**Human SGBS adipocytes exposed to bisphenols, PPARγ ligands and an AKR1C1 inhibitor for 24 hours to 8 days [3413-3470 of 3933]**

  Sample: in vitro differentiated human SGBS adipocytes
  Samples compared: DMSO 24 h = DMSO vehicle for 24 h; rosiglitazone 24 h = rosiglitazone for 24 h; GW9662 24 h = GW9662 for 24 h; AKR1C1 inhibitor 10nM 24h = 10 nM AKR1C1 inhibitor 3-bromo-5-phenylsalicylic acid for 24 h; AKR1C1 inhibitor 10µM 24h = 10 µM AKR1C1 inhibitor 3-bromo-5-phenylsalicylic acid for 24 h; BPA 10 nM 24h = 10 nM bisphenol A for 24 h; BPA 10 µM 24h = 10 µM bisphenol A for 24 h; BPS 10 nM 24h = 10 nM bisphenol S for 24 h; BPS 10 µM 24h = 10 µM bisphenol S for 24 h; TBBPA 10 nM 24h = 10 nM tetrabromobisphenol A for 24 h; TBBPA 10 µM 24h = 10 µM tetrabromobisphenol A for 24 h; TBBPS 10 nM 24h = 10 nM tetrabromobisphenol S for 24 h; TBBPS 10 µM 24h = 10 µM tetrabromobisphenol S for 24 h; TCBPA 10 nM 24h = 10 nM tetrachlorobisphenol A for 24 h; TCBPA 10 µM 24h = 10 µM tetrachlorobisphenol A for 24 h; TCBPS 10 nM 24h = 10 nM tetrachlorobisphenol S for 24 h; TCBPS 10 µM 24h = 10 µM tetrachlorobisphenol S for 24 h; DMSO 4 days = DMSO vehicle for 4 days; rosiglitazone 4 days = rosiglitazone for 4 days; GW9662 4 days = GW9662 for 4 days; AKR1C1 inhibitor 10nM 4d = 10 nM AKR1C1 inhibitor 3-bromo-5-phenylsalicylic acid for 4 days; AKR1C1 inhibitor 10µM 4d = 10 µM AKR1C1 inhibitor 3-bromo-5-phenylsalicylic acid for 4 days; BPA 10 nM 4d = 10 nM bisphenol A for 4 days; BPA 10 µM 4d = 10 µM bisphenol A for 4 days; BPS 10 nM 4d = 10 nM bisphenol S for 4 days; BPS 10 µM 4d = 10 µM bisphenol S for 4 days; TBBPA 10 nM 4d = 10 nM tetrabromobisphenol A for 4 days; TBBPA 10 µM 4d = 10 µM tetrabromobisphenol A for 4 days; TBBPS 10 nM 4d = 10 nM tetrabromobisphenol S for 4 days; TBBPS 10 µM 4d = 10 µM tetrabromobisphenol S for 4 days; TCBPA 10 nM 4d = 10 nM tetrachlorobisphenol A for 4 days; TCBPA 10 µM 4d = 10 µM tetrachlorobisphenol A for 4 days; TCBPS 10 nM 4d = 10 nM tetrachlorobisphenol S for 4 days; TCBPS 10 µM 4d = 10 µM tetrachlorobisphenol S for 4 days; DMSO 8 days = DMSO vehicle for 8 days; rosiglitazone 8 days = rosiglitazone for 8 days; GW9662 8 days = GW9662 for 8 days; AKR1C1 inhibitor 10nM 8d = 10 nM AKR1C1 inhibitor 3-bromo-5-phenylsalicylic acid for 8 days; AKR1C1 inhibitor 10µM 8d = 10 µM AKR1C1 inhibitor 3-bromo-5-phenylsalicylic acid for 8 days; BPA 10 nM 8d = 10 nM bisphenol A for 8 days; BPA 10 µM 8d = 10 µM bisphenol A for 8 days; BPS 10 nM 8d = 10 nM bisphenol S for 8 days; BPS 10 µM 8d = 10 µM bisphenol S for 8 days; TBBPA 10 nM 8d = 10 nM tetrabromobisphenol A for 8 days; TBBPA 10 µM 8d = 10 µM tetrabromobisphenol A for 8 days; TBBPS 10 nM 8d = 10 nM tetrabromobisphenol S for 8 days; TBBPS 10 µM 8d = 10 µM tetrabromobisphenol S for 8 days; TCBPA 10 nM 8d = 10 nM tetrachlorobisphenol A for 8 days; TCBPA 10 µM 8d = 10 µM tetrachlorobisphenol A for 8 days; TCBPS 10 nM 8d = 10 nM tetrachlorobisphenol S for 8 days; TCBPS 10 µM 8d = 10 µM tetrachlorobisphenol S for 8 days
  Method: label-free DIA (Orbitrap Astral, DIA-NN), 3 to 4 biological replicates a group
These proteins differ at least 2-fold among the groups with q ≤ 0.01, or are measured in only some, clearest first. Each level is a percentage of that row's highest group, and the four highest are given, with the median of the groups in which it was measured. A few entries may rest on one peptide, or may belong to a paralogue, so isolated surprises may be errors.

| gene name | description | levels |
| --- | --- | --- |
| TM7SF3 | Transmembrane 7 superfamily member 3 | TBBPS 10 µM 8d (100), TBBPA 10 µM 8d (89), TBBPS 10 µM 4d (85), TCBPS 10 µM 8d (80), median of 51 (67) |
| TMEM184C | Transmembrane protein 184C | TBBPA 10 µM 8d (100), TCBPA 10 µM 8d (84), BPA 10 µM 4d (77), BPA 10 nM 4d (72), median of 51 (61) |
| SLC25A38 | Mitochondrial glycine transporter | AKR1C1 inhibitor 10µM 8d (100), DMSO 4 days (88), BPA 10 µM 8d (85), AKR1C1 inhibitor 10nM 24h (84), median of 51 (71) |
| ARL2BP | ADP-ribosylation factor-like protein 2-binding protein | DMSO 4 days (100), BPA 10 nM 24h (96), rosiglitazone 24 h (95), BPA 10 µM 24h (91), median of 51 (54) |
| PHACTR2 | Phosphatase and actin regulator 2 | rosiglitazone 24 h (100), rosiglitazone 8 days (88), GW9662 24 h (88), DMSO 24 h (85), median of 51 (58) |
| FILIP1 | Filamin-A-interacting protein 1 | TBBPA 10 µM 8d (100), BPA 10 µM 8d (74), rosiglitazone 24 h (64), TBBPA 10 µM 4d (63), median of 36 (46) |
| MLX | Max-like protein X | rosiglitazone 8 days (100), rosiglitazone 4 days (99), AKR1C1 inhibitor 10µM 24h (91), AKR1C1 inhibitor 10nM 24h (88), median of 51 (71) |
| CCDC28A | Coiled-coil domain-containing protein 28A | DMSO 8 days (100), BPA 10 nM 8d (97), TCBPA 10 nM 24h (94), TBBPS 10 nM 8d (94), median of 51 (75) |
| DR1 | Protein Dr1 | TBBPS 10 nM 24h (100), TBBPA 10 µM 4d (90), TCBPA 10 µM 24h (77), TBBPA 10 µM 24h (76), median of 48 (52) |
| SLC35D1 | Nucleotide sugar transporter SLC35D1 | TCBPA 10 nM 24h (100), TBBPS 10 µM 24h (93), BPA 10 nM 24h (92), GW9662 24 h (88), median of 51 (60) |
| SDHAF3 | Succinate dehydrogenase assembly factor 3, mitochondrial | BPA 10 µM 8d (100), rosiglitazone 8 days (100), DMSO 24 h (95), BPS 10 nM 4d (94), median of 51 (73) |
| CSTB | Cystatin-B | BPS 10 nM 8d (100), TBBPS 10 µM 8d (92), TCBPA 10 µM 8d (89), TCBPA 10 nM 8d (88), median of 51 (62) |
| IL10RB | Interleukin-10 receptor subunit beta | TBBPA 10 µM 8d (100), TCBPA 10 µM 4d (94), rosiglitazone 4 days (91), TBBPA 10 µM 4d (78), median of 51 (59) |
| CPE | Carboxypeptidase E | TCBPA 10 µM 4d (100), TCBPA 10 nM 24h (92), TBBPA 10 µM 24h (90), rosiglitazone 4 days (87), median of 51 (69) |
| TRIB3 | Tribbles homolog 3 | TCBPA 10 µM 8d (100), TBBPA 10 µM 8d (84), TCBPA 10 nM 24h (71), TBBPA 10 µM 4d (68), median of 11 (46) |
| ANP32A | Acidic leucine-rich nuclear phosphoprotein 32 family member A | TCBPS 10 nM 8d (100), BPS 10 nM 8d (100), TBBPS 10 µM 8d (96), AKR1C1 inhibitor 10µM 4d (94), median of 51 (71) |
| HDAC10 | Polyamine deacetylase HDAC10 | DMSO 8 days (100), TCBPS 10 µM 8d (99), TBBPS 10 nM 8d (99), BPA 10 µM 8d (98), median of 51 (75) |
| NSFL1C | NSFL1 cofactor p47 | BPA 10 µM 24h (100), BPA 10 nM 24h (98), TBBPS 10 µM 8d (85), TCBPS 10 µM 4d (82), median of 51 (66) |
| PNMA2 | Paraneoplastic antigen Ma2 | TCBPA 10 µM 8d (100), BPA 10 nM 8d (80), TCBPS 10 nM 8d (77), TCBPA 10 nM 8d (75), median of 50 (50) |
| GDAP1 | Ganglioside-induced differentiation-associated protein 1 | TBBPA 10 µM 8d (100), rosiglitazone 8 days (87), DMSO 24 h (83), DMSO 8 days (78), median of 51 (58) |
| DNM3 | Dynamin-3 | rosiglitazone 4 days (100), TBBPA 10 nM 24h (92), AKR1C1 inhibitor 10µM 8d (91), GW9662 8 days (90), median of 51 (73) |
| SET | Protein SET | TBBPA 10 µM 8d (100), DMSO 4 days (88), BPA 10 nM 24h (86), rosiglitazone 24 h (86), median of 51 (72) |
| APPBP2 | Amyloid protein-binding protein 2 | TBBPA 10 µM 8d (100), rosiglitazone 24 h (88), TBBPA 10 µM 4d (82), TCBPA 10 nM 24h (81), median of 51 (64) |
| PCBD1 | Pterin-4-alpha-carbinolamine dehydratase | TBBPS 10 µM 8d (100), TBBPA 10 µM 8d (87), TCBPS 10 µM 8d (78), TCBPA 10 nM 4d (73), median of 51 (52) |
| PSENEN | Gamma-secretase subunit PEN-2 | TBBPS 10 µM 24h (100), BPA 10 µM 4d (73), BPS 10 µM 24h (62), BPS 10 µM 4d (53), median of 35 (41) |
| STK17A | Serine/threonine-protein kinase 17A | DMSO 24 h (100), TCBPA 10 µM 4d (86), TBBPA 10 nM 24h (86), TBBPA 10 µM 4d (85), median of 51 (62) |
| DMKN | Dermokine | TCBPA 10 nM 24h (100), AKR1C1 inhibitor 10nM 24h (93), rosiglitazone 24 h (76), TBBPA 10 µM 24h (76), median of 47 (49) |
| SEMA4B | Semaphorin-4B | TCBPS 10 nM 8d (100), TBBPS 10 nM 8d (77), GW9662 24 h (76), BPA 10 µM 4d (75), median of 38 (48) |
| KPNA7 | Importin subunit alpha-8 | DMSO 24 h (100), GW9662 24 h (89), AKR1C1 inhibitor 10nM 24h (78), TCBPS 10 nM 24h (74), median of 25 (57) |
| NIPAL3 | NIPA-like protein 3 | BPS 10 nM 4d (100), TBBPS 10 nM 4d (96), TCBPA 10 nM 8d (86), AKR1C1 inhibitor 10nM 8d (81), median of 51 (61) |
| EBAG9 | Receptor-binding cancer antigen expressed on SiSo cells | TCBPA 10 µM 8d (100), TCBPA 10 µM 4d (96), TBBPA 10 µM 4d (84), GW9662 8 days (75), median of 51 (61) |
| VPS37A | Vacuolar protein sorting-associated protein 37A | BPA 10 nM 24h (100), DMSO 4 days (97), TBBPA 10 µM 4d (95), BPA 10 nM 4d (93), median of 51 (68) |
| UCHL3 | Ubiquitin carboxyl-terminal hydrolase isozyme L3 | TBBPA 10 nM 24h (100), TBBPA 10 µM 24h (100), BPA 10 µM 24h (99), TCBPA 10 nM 24h (97), median of 51 (70) |
| DENND5B | DENN domain-containing protein 5B | BPS 10 µM 8d (100), AKR1C1 inhibitor 10nM 8d (94), GW9662 8 days (93), TCBPS 10 µM 8d (91), median of 51 (75) |
| TRMT61A | tRNA (adenine(58)-N(1))-methyltransferase catalytic subunit TRMT61A | rosiglitazone 8 days (100), AKR1C1 inhibitor 10nM 24h (96), TBBPA 10 µM 8d (91), TCBPS 10 µM 24h (91), median of 51 (66) |
| SIRT1 | NAD-dependent protein deacetylase sirtuin-1 | TBBPS 10 µM 24h (100), BPA 10 µM 24h (89), rosiglitazone 24 h (88), TBBPS 10 nM 24h (87), median of 51 (65) |
| CUL9 | Cullin-9 | TCBPA 10 µM 8d (100), TBBPA 10 µM 4d (91), TCBPS 10 nM 8d (80), TBBPA 10 µM 8d (80), median of 51 (64) |
| PFDN5 | Prefoldin subunit 5 | TBBPA 10 nM 8d (100), TBBPA 10 µM 8d (92), BPS 10 nM 8d (87), TBBPS 10 µM 8d (86), median of 51 (56) |
| BRI3 | Membrane protein BRI3 | GW9662 24 h (100), BPA 10 nM 8d (98), DMSO 24 h (98), BPA 10 µM 8d (91), median of 51 (62) |
| LEPROT | Leptin receptor gene-related protein | BPS 10 nM 4d (100), TCBPA 10 µM 4d (96), AKR1C1 inhibitor 10µM 24h (89), BPA 10 µM 4d (89), median of 51 (65) |
| FUT4 | Alpha-(1,3)-fucosyltransferase 4 | TCBPS 10 nM 24h (100), TBBPA 10 µM 4d (98), TCBPA 10 nM 24h (93), BPS 10 nM 24h (88), median of 45 (55) |
| LIMK2 | LIM domain kinase 2 | TBBPS 10 nM 24h (100), TBBPS 10 µM 4d (98), TCBPS 10 µM 24h (96), TCBPS 10 µM 8d (94), median of 51 (77) |
| APC | Adenomatous polyposis coli protein | DMSO 8 days (100), TCBPA 10 nM 8d (98), TBBPA 10 nM 8d (95), BPA 10 µM 4d (95), median of 51 (76) |
| HLA-H | Putative HLA class I histocompatibility antigen, alpha chain H | rosiglitazone 8 days (100), TCBPA 10 nM 4d (87), BPS 10 µM 4d (80), TBBPA 10 nM 24h (80), median of 51 (66) |
| SMARCD3 | SWI/SNF-related matrix-associated actin-dependent regulator of chromatin subfamily D member 3 | rosiglitazone 24 h (100), TBBPS 10 nM 24h (80), rosiglitazone 4 days (78), TCBPA 10 µM 8d (77), median of 51 (51) |
| SUZ12 | Polycomb protein SUZ12 | rosiglitazone 24 h (100), TCBPS 10 nM 24h (72), TCBPA 10 nM 4d (58), AKR1C1 inhibitor 10nM 24h (57), median of 50 (39) |
| NOL12 | Nucleolar protein 12 | rosiglitazone 8 days (100), BPA 10 µM 8d (86), TBBPA 10 nM 8d (84), GW9662 8 days (84), median of 44 (50) |
| TPK1 | Thiamine pyrophosphokinase 1 | BPS 10 nM 24h (100), BPA 10 µM 4d (58), TCBPA 10 nM 4d (57), TCBPA 10 µM 24h (49), median of 38 (32) |
| ARNT | Aryl hydrocarbon receptor nuclear translocator | DMSO 8 days (100), TCBPS 10 nM 24h (100), AKR1C1 inhibitor 10µM 8d (99), GW9662 8 days (97), median of 51 (85) |
| RNF113A | E3 ubiquitin-protein ligase RNF113A | TBBPA 10 µM 8d (100), TCBPA 10 nM 24h (77), TBBPA 10 µM 4d (69), TCBPA 10 µM 8d (67), median of 51 (52) |
| ERCC6 | DNA excision repair protein ERCC-6 | GW9662 4 days (100), TCBPA 10 µM 24h (88), BPA 10 nM 4d (81), AKR1C1 inhibitor 10nM 8d (81), median of 51 (68) |
| BTN3A2 | Butyrophilin subfamily 3 member A2 | rosiglitazone 8 days (100), TCBPS 10 µM 8d (74), TBBPA 10 µM 24h (62), TBBPS 10 µM 8d (62), median of 51 (42) |
| TERF1 | Telomeric repeat-binding factor 1 | TCBPA 10 nM 8d (100), BPS 10 nM 8d (94), GW9662 4 days (91), TBBPA 10 nM 4d (90), median of 42 (61) |
| PDCD5 | Programmed cell death protein 5 | BPS 10 µM 24h (100), TCBPS 10 µM 4d (97), AKR1C1 inhibitor 10µM 24h (93), TBBPS 10 µM 8d (90), median of 51 (68) |
| BRD7 | Bromodomain-containing protein 7 | BPS 10 nM 24h (100), BPS 10 nM 8d (95), rosiglitazone 24 h (71), TBBPS 10 nM 8d (67), median of 14 (44) |
| VPS9D1 | VPS9 domain-containing protein 1 | BPA 10 µM 8d (100), rosiglitazone 4 days (95), DMSO 8 days (88), BPS 10 µM 8d (87), median of 51 (78) |
| ZNF579 | Zinc finger protein 579 | DMSO 24 h (100), TCBPA 10 µM 4d (99), BPA 10 nM 8d (87), TCBPA 10 µM 8d (85), median of 51 (62) |
| SMIM7 | Small integral membrane protein 7 | TBBPS 10 µM 24h (100), TBBPA 10 µM 8d (85), TBBPA 10 µM 24h (82), TBBPA 10 µM 4d (79), median of 51 (52) |